== Protein profiles across density gradient fractions of extracellular vesicles from human Alzheimer's disease brain (rows 1–200 of 1202) ==

Extracellular vesicles were isolated from flash-frozen postmortem frontal and temporal cortex and hippocampus of people with Alzheimer's disease and separated by density gradient centrifugation into fractions, numbered from lightest to heaviest. The lightest fractions were characterised as rich in plasma membrane proteins, suggesting microvesicles. The middle fractions were rich in endo-lysosomal proteins, suggesting exosomes. The densest fractions carried mitochondrial proteins, consistent with mitochondria-derived vesicles (mitovesicles). Comparing the fractions shows how vesicle subpopulations differ in cargo, which is relevant because the endo-lysosomal vesicles were found to carry tau filaments.

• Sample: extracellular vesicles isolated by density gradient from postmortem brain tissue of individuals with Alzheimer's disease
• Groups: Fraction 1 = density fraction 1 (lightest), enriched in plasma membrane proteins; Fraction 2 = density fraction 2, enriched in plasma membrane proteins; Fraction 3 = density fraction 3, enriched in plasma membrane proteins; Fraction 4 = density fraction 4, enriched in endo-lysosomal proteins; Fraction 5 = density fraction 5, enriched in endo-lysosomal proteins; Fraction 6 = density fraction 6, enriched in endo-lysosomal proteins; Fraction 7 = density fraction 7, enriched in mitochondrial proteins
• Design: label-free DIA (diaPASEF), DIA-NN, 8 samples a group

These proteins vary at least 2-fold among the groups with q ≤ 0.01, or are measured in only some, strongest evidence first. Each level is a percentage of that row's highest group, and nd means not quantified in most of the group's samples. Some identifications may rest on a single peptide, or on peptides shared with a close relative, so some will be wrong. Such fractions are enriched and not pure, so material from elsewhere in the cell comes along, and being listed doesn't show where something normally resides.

gene	protein_name	Fraction 1	Fraction 2	Fraction 3	Fraction 4	Fraction 5	Fraction 6	Fraction 7
CYC1	Cytochrome c1, heme protein, mitochondrial	2	4	7	8	11	27	100
VDAC3	Non-selective voltage-gated ion channel VDAC3	2	5	7	8	12	26	100
VDAC2	Non-selective voltage-gated ion channel VDAC2	3	5	8	9	13	26	100
UQCRB	Cytochrome b-c1 complex subunit 7	3	6	8	8	11	23	100
NDUFA13	NADH dehydrogenase [ubiquinone] 1 alpha subcomplex subunit 13	3	5	8	9	11	25	100
VDAC1	Non-selective voltage-gated ion channel VDAC1	3	6	9	9	13	28	100
NDUFB3	NADH dehydrogenase [ubiquinone] 1 beta subcomplex subunit 3	2	5	6	6	10	22	100
ATP5PD	ATP synthase peripheral stalk subunit d, mitochondrial	2	4	4	5	8	19	100
ATP5PB	ATP synthase peripheral stalk subunit b, mitochondrial	3	4	5	8	9	23	100
MT-ATP6	ATP synthase F(0) complex subunit a	2	5	8	8	13	32	100
NDUFB10	NADH dehydrogenase [ubiquinone] 1 beta subcomplex subunit 10	3	4	7	8	10	24	100
ATP5ME	ATP synthase F(0) complex subunit e, mitochondrial	2	4	7	8	11	26	100
NDUFA9	NADH dehydrogenase [ubiquinone] 1 alpha subcomplex subunit 9, mitochondrial	3	5	8	10	12	27	100
UQCRC1	Cytochrome b-c1 complex subunit 1, mitochondrial	3	6	9	10	14	27	100
ATP5MG	ATP synthase F(0) complex subunit g, mitochondrial	3	4	5	8	9	27	100
COX4I1	Cytochrome c oxidase subunit 4 isoform 1, mitochondrial	4	7	10	12	16	30	100
ATP5MF	ATP synthase F(0) complex subunit f, mitochondrial	4	5	8	7	11	26	100
PHB2	Prohibitin-2	4	8	11	14	17	37	100
ATP5MK	ATP synthase F(0) complex subunit k, mitochondrial	4	5	5	8	14	24	100
NRN1	Neuritin	100	59	19	10	4	3	7
UQCR10	Cytochrome b-c1 complex subunit 9	3	6	9	13	15	31	100
UQCRC2	Cytochrome b-c1 complex subunit 2, mitochondrial	5	7	9	12	15	31	100
NDUFA8	NADH dehydrogenase [ubiquinone] 1 alpha subcomplex subunit 8	5	5	9	13	15	29	100
SLC25A18/SLC25A22	Mitochondrial glutamate carrier 2	3	5	8	11	10	24	100
UQCRQ	Cytochrome b-c1 complex subunit 8	4	7	9	14	12	26	100
GPD2	Glycerol-3-phosphate dehydrogenase, mitochondrial	5	9	11	9	13	26	100
NDUFA12	NADH dehydrogenase [ubiquinone] 1 alpha subcomplex subunit 12	4	5	7	10	14	25	100
SFXN3	Sideroflexin-3	4	7	11	10	14	26	100
NDUFS2	NADH dehydrogenase [ubiquinone] iron-sulfur protein 2, mitochondrial	6	8	11	12	15	30	100
MT-ND5	NADH-ubiquinone oxidoreductase chain 5	5	7	9	13	18	31	100
MT-CO2	Cytochrome c oxidase subunit 2	6	8	13	11	14	28	100
UQCRFS1	Cytochrome b-c1 complex subunit Rieske, mitochondrial	6	9	12	14	17	36	100
MTCH2	Mitochondrial carrier homolog 2	5	9	12	15	19	38	100
SFXN1	Sideroflexin-1	5	8	10	10	14	27	100
CDH13	Cadherin-13	100	56	27	13	8	7	8
MBP	Myelin basic protein	100	47	27	14	11	10	8
NDUFS8	NADH dehydrogenase [ubiquinone] iron-sulfur protein 8, mitochondrial	4	6	8	8	11	28	100
SLC25A22	Mitochondrial glutamate carrier 1	3	7	8	10	13	27	100
NDUFS1	NADH-ubiquinone oxidoreductase 75 kDa subunit, mitochondrial	7	8	10	11	15	26	100
CA4	Carbonic anhydrase 4	100	60	36	20	12	10	11
NDUFA2	NADH dehydrogenase [ubiquinone] 1 alpha subcomplex subunit 2	3	3	5	9	10	20	100
COX6C	Cytochrome c oxidase subunit 6C	4	7	10	11	13	29	100
SAMM50	Sorting and assembly machinery component 50 homolog	5	6	9	11	13	30	100
PHB1	Prohibitin 1	5	9	10	12	14	31	100
NDUFS5	NADH dehydrogenase [ubiquinone] iron-sulfur protein 5	4	6	9	9	15	22	100
SLC25A11	Mitochondrial 2-oxoglutarate/malate carrier protein	6	14	17	15	19	34	100
SLC25A12/SLC25A13	Electrogenic aspartate/glutamate antiporter SLC25A12, mitochondrial	6	13	16	16	19	32	100
CD59	CD59 glycoprotein	100	63	36	23	14	11	13
OPA1	Dynamin-like GTPase OPA1, mitochondrial	11	15	18	20	27	43	100
SLC25A4	ADP/ATP translocase 1	7	12	17	19	18	38	100
NDUFS3	NADH dehydrogenase [ubiquinone] iron-sulfur protein 3, mitochondrial	7	9	11	10	13	28	100
MGST3	Glutathione S-transferase 3, mitochondrial	7	11	14	15	18	34	100
SDHA	Succinate dehydrogenase [ubiquinone] flavoprotein subunit, mitochondrial	11	16	18	19	21	35	100
HADHB	Trifunctional enzyme subunit beta, mitochondrial	9	14	15	18	21	33	100
GAP43	Neuromodulin	100	58	37	22	15	8	6
MGST1	Microsomal glutathione S-transferase 1	6	16	25	22	29	48	100
SLC25A25	Mitochondrial adenyl nucleotide antiporter SLC25A25	8	13	17	15	17	30	100
THY1	Thy-1 membrane glycoprotein	100	80	52	27	18	14	16
MARCKS	Myristoylated alanine-rich C-kinase substrate	100	71	58	34	21	13	11
HBA1	Hemoglobin subunit alpha	100	64	42	30	19	14	19
COX5A	Cytochrome c oxidase subunit 5A, mitochondrial	5	10	10	12	12	24	100
MIF	Macrophage migration inhibitory factor	100	58	51	37	20	16	10
ATP5F1B	ATP synthase F(1) complex subunit beta, mitochondrial	13	13	13	14	17	30	100
HADHA	Trifunctional enzyme subunit alpha, mitochondrial	13	14	18	21	25	39	100
KRAS	GTPase KRas	100	55	35	28	18	11	9
NDUFA4	Cytochrome c oxidase subunit NDUFA4	7	11	14	15	19	35	100
ATP5F1A	ATP synthase F(1) complex subunit alpha, mitochondrial	13	13	14	17	21	36	100
RHOB	Rho-related GTP-binding protein RhoB	100	88	56	36	26	17	14
ENPP6	Glycerophosphocholine cholinephosphodiesterase ENPP6	100	64	41	25	15	14	16
NDUFV2	NADH dehydrogenase [ubiquinone] flavoprotein 2, mitochondrial	7	10	10	8	10	24	100
BCAS1	Breast carcinoma-amplified sequence 1	100	47	30	19	13	10	9
HSD17B4	Peroxisomal multifunctional enzyme type 2	14	16	22	26	30	52	100
PIP5K1C	Phosphatidylinositol 4-phosphate 5-kinase type-1 gamma	10	20	34	68	100	79	64
OPCML	Opioid-binding protein/cell adhesion molecule	100	81	52	28	18	14	17
SNTA1	Alpha-1-syntrophin	7	30	40	73	91	100	92
SERPINA1	Alpha-1-antitrypsin	100	68	53	34	23	18	17
SDHB	Succinate dehydrogenase [ubiquinone] iron-sulfur subunit, mitochondrial	9	14	17	19	19	35	100
NT5E	5'-nucleotidase	100	69	47	28	17	15	16
HPRT1	Hypoxanthine-guanine phosphoribosyltransferase	100	75	61	35	25	17	18
FTH1	Ferritin heavy chain	100	68	45	30	21	16	20
HSPB1	Heat shock protein beta-1	12	19	36	61	93	100	69
ATP5F1C	ATP synthase F(1) complex subunit gamma, mitochondrial	12	17	17	24	19	31	100
DNM2/DNM1/DNM3	Dynamin-2	6	11	26	56	100	72	45
RHOC/RHOA	Rho-related GTP-binding protein RhoC	100	80	62	40	29	23	18
MAOB	Amine oxidase [flavin-containing] B	12	21	23	22	25	41	100
NDUFV1	NADH dehydrogenase [ubiquinone] flavoprotein 1, mitochondrial	12	10	11	11	13	25	100
BASP1	Brain acid soluble protein 1	100	91	47	30	20	13	15
CISD2	CDGSH iron-sulfur domain-containing protein 2	14	26	43	40	54	74	100
HBD/HBE1/HBB/…	Hemoglobin subunit delta	100	77	53	30	18	15	19
HSPA12A	Heat shock 70 kDa protein 12A	16	27	45	81	100	87	58
RPN1	Dolichyl-diphosphooligosaccharide--protein glycosyltransferase subunit 1	17	29	37	42	46	74	100
MARCKSL1	MARCKS-related protein	100	81	54	35	25	15	12
DBI	Acyl-CoA-binding protein	100	72	54	37	22	14	14
CAMK2B/CAMK2G/CAMK2D	Calcium/calmodulin-dependent protein kinase type II subunit beta	11	20	32	65	100	85	63
ANXA6	Annexin A6	100	87	65	41	28	22	21
CAMKV	CaM kinase-like vesicle-associated protein	12	33	53	83	100	93	93
CHID1	Chitinase domain-containing protein 1	16	32	42	56	58	74	100
LDHB	L-lactate dehydrogenase B chain	100	68	53	36	25	17	19
RHBDD2	Rhomboid domain-containing protein 2	6	26	34	40	47	86	100
SNCA/SNCB	Alpha-synuclein	100	74	56	37	26	15	9
SOD1	Superoxide dismutase [Cu-Zn]	100	74	52	39	21	19	18
ACSL6	Long-chain-fatty-acid--CoA ligase 6	18	32	40	45	57	65	100
NSF	Vesicle-fusing ATPase	19	29	46	77	100	80	57
MPC2	Mitochondrial pyruvate carrier 2	11	19	26	25	26	42	100
HK1	Hexokinase-1	12	15	14	12	16	26	100
MAOA/MAOB	Amine oxidase [flavin-containing] A	10	15	17	19	20	33	100
PGAP1	GPI inositol-deacylase	11	27	38	38	53	71	100
LY6H	Lymphocyte antigen 6H	100	76	47	30	20	17	18
SLC25A3	Solute carrier family 25 member 3	10	19	22	20	23	38	100
LRRC57	Leucine-rich repeat-containing protein 57	89	100	65	42	28	17	19
PARK7	Parkinson disease protein 7	100	82	57	44	30	23	23
HMGB1	High mobility group protein B1	100	60	47	36	25	18	13
SEC62	Translocation protein SEC62	16	20	35	48	58	80	100
HSPA1A/HSPA1B	Heat shock 70 kDa protein 1A	100	72	62	45	36	29	20
GLO1	Lactoylglutathione lyase	100	80	60	41	31	23	23
RAC1	Ras-related C3 botulinum toxin substrate 1	100	83	60	40	27	19	16
EMC1	ER membrane protein complex subunit 1	16	30	39	45	49	74	100
APMAP	Adipocyte plasma membrane-associated protein	17	38	42	45	54	76	100
INPP5A	Inositol polyphosphate-5-phosphatase A	100	73	49	35	25	20	20
EPHX1	Epoxide hydrolase 1	21	30	40	40	46	68	100
PBXIP1	Pre-B-cell leukemia transcription factor-interacting protein 1	17	27	36	38	45	67	100
SLC25A5/SLC25A4/SLC25A6	ADP/ATP translocase 2	10	20	28	22	28	44	100
CANX	Calnexin	21	38	52	59	62	77	100
PEBP1	Phosphatidylethanolamine-binding protein 1	100	87	66	40	28	21	20
ATP2A2	Sarcoplasmic/endoplasmic reticulum calcium ATPase 2	20	32	42	65	90	86	100
CA1	Carbonic anhydrase 1	100	78	50	34	22	18	25
NIPSNAP1	Protein NipSnap homolog 1	16	23	30	26	29	39	100
NHERF1	Na(+)/H(+) exchange regulatory cofactor NHE-RF1	47	77	100	79	49	27	17
CACNA2D2	Voltage-dependent calcium channel subunit alpha-2/delta-2	100	58	31	18	11	11	11
PDIA3	Protein disulfide-isomerase A3	19	34	48	48	55	80	100
GAPDH	Glyceraldehyde-3-phosphate dehydrogenase	100	84	60	39	27	21	20
CACNA2D1	Voltage-dependent calcium channel subunit alpha-2/delta-1	100	80	49	27	18	18	21
ALB	Albumin	100	76	61	38	28	23	27
WARS1	Tryptophan--tRNA ligase, cytoplasmic	100	78	65	45	32	22	16
CALR	Calreticulin	19	38	52	47	56	75	100
MAP6	Microtubule-associated protein 6	100	59	49	40	42	21	12
DNM1	Dynamin-1	12	25	41	70	100	83	63
PKM	Pyruvate kinase PKM	100	83	63	38	27	20	19
HINT1	Adenosine 5'-monophosphoramidase HINT1	100	55	32	34	27	15	10
FKBP2	Peptidyl-prolyl cis-trans isomerase FKBP2	18	41	51	56	63	84	100
SNCB	Beta-synuclein	100	90	64	41	28	15	11
HYOU1	Hypoxia up-regulated protein 1	22	40	45	53	59	88	100
GOT1	Aspartate aminotransferase, cytoplasmic	100	90	60	41	30	21	20
DLAT	Dihydrolipoyllysine-residue acetyltransferase component of pyruvate dehydrogenase complex, mitochondrial	20	13	14	13	15	24	100
FARP1	FERM, ARHGEF and pleckstrin domain-containing protein 1	15	27	42	69	100	100	81
GNAO1	Guanine nucleotide-binding protein G(o) subunit alpha	97	100	69	42	32	27	26
HSP90B1	Endoplasmin	23	39	48	50	53	79	100
DPYSL5	Dihydropyrimidinase-related protein 5	100	67	48	38	32	23	18
TJP2	Tight junction protein 2	13	16	24	47	100	98	60
ACYP1	Acylphosphatase-1	100	78	67	45	34	21	23
CPNE8/CPNE9/CPNE5	Copine-8	100	77	46	26	21	19	23
SRI	Sorcin	12	19	26	24	27	52	100
TPI1	Triosephosphate isomerase	100	86	66	43	34	25	24
IDH3A	Isocitrate dehydrogenase [NAD] subunit alpha, mitochondrial	24	24	22	16	17	31	100
ANXA1	Annexin A1	100	92	74	49	31	25	24
ASPH	Aspartyl/asparaginyl beta-hydroxylase	17	31	38	43	45	61	100
TMEM33	Transmembrane protein 33	14	26	39	46	52	79	100
RCN2	Reticulocalbin-2	14	27	42	48	51	76	100
COX5B	Cytochrome c oxidase subunit 5B, mitochondrial	9	9	12	17	16	34	100
CISD1	CDGSH iron-sulfur domain-containing protein 1	14	16	16	16	17	31	100
ESD	S-formylglutathione hydrolase	100	74	55	45	30	24	21
CA2	Carbonic anhydrase 2	100	73	57	39	30	23	24
IDH1	Isocitrate dehydrogenase [NADP] cytoplasmic	100	66	49	36	27	19	20
COX6B1	Cytochrome c oxidase subunit 6B1	15	17	25	30	44	47	100
ATOX1	Copper transport protein ATOX1	100	61	46	36	28	17	16
FTL	Ferritin light chain	100	67	49	38	25	19	25
PRDX6	Peroxiredoxin-6	100	85	66	45	34	22	26
TMEM35A	Novel acetylcholine receptor chaperone	13	27	46	61	65	88	100
STT3B	Dolichyl-diphosphooligosaccharide--protein glycosyltransferase subunit STT3B	14	32	39	53	52	83	100
CNTFR	Ciliary neurotrophic factor receptor subunit alpha	100	58	40	31	23	21	20
PDXP	Chronophin	100	71	58	46	32	25	20
CALB2	Calretinin	100	95	78	50	38	30	21
ATP5PO	ATP synthase peripheral stalk subunit OSCP, mitochondrial	14	15	16	18	17	33	100
CP	Ceruloplasmin	100	78	57	37	24	21	23
DDAH1	N(G),N(G)-dimethylarginine dimethylaminohydrolase 1	100	84	65	47	35	28	25
SUSD2	Sushi domain-containing protein 2	100	71	61	41	22	20	17
GDA	Guanine deaminase	100	92	65	41	30	21	23
NHERF2	Na(+)/H(+) exchange regulatory cofactor NHE-RF2	44	71	100	92	58	37	20
DTD1	D-aminoacyl-tRNA deacylase 1	100	52	40	35	23	18	12
VSNL1	Visinin-like protein 1	100	95	63	38	32	26	24
NCAM1	Neural cell adhesion molecule 1	100	77	56	38	26	25	26
FABP3	Fatty acid-binding protein, heart	100	95	62	45	29	21	21
NNT	NAD(P) transhydrogenase, mitochondrial	15	16	18	18	21	34	100
NCALD	Neurocalcin-delta	100	85	63	40	36	28	29
ENO2	Gamma-enolase	100	96	69	42	31	20	19
PGM2	Phosphopentomutase	100	65	48	38	25	18	19
ALDOA	Fructose-bisphosphate aldolase A	100	83	61	45	31	23	21
SNCG	Gamma-synuclein	100	70	45	31	24	12	12
HACD2	Very-long-chain (3R)-3-hydroxyacyl-CoA dehydratase 2	15	21	31	35	47	77	100
ORM1	Alpha-1-acid glycoprotein 1	100	74	58	36	25	20	29
PGM1	Phosphoglucomutase-1	100	83	60	43	30	23	26
ERLIN2	Erlin-2	20	36	40	39	40	62	100
GPM6A	Neuronal membrane glycoprotein M6-a	88	100	90	68	53	40	29
IMPA1	Inositol monophosphatase 1	100	82	61	42	26	21	20
MLEC	Malectin	15	33	47	49	63	77	100
PSMB5	Proteasome subunit beta type-5	100	74	61	46	30	23	21
C11orf54	Ester hydrolase C11orf54	100	75	65	34	26	15	20
USP5	Ubiquitin carboxyl-terminal hydrolase 5	21	25	47	67	100	89	62
HSPA8	Heat shock cognate 71 kDa protein	100	85	71	53	44	32	26
PPA1	Inorganic pyrophosphatase	100	86	62	49	33	30	25

Subunits of respiratory complexes I, III and IV, ATP synthase and the VDAC channels all rise steeply toward the densest fraction, in line with the mitovesicle character reported for it. By contrast, neuritin and glycogenin-1 are highest in the lightest fraction, while sorting nexin-4 and catenin alpha-2 peak in the endo-lysosomal fractions. The fractions come from a continuous gradient of crude brain-derived material, so neighbouring fractions overlap, and co-isolated non-vesicular material cannot be excluded.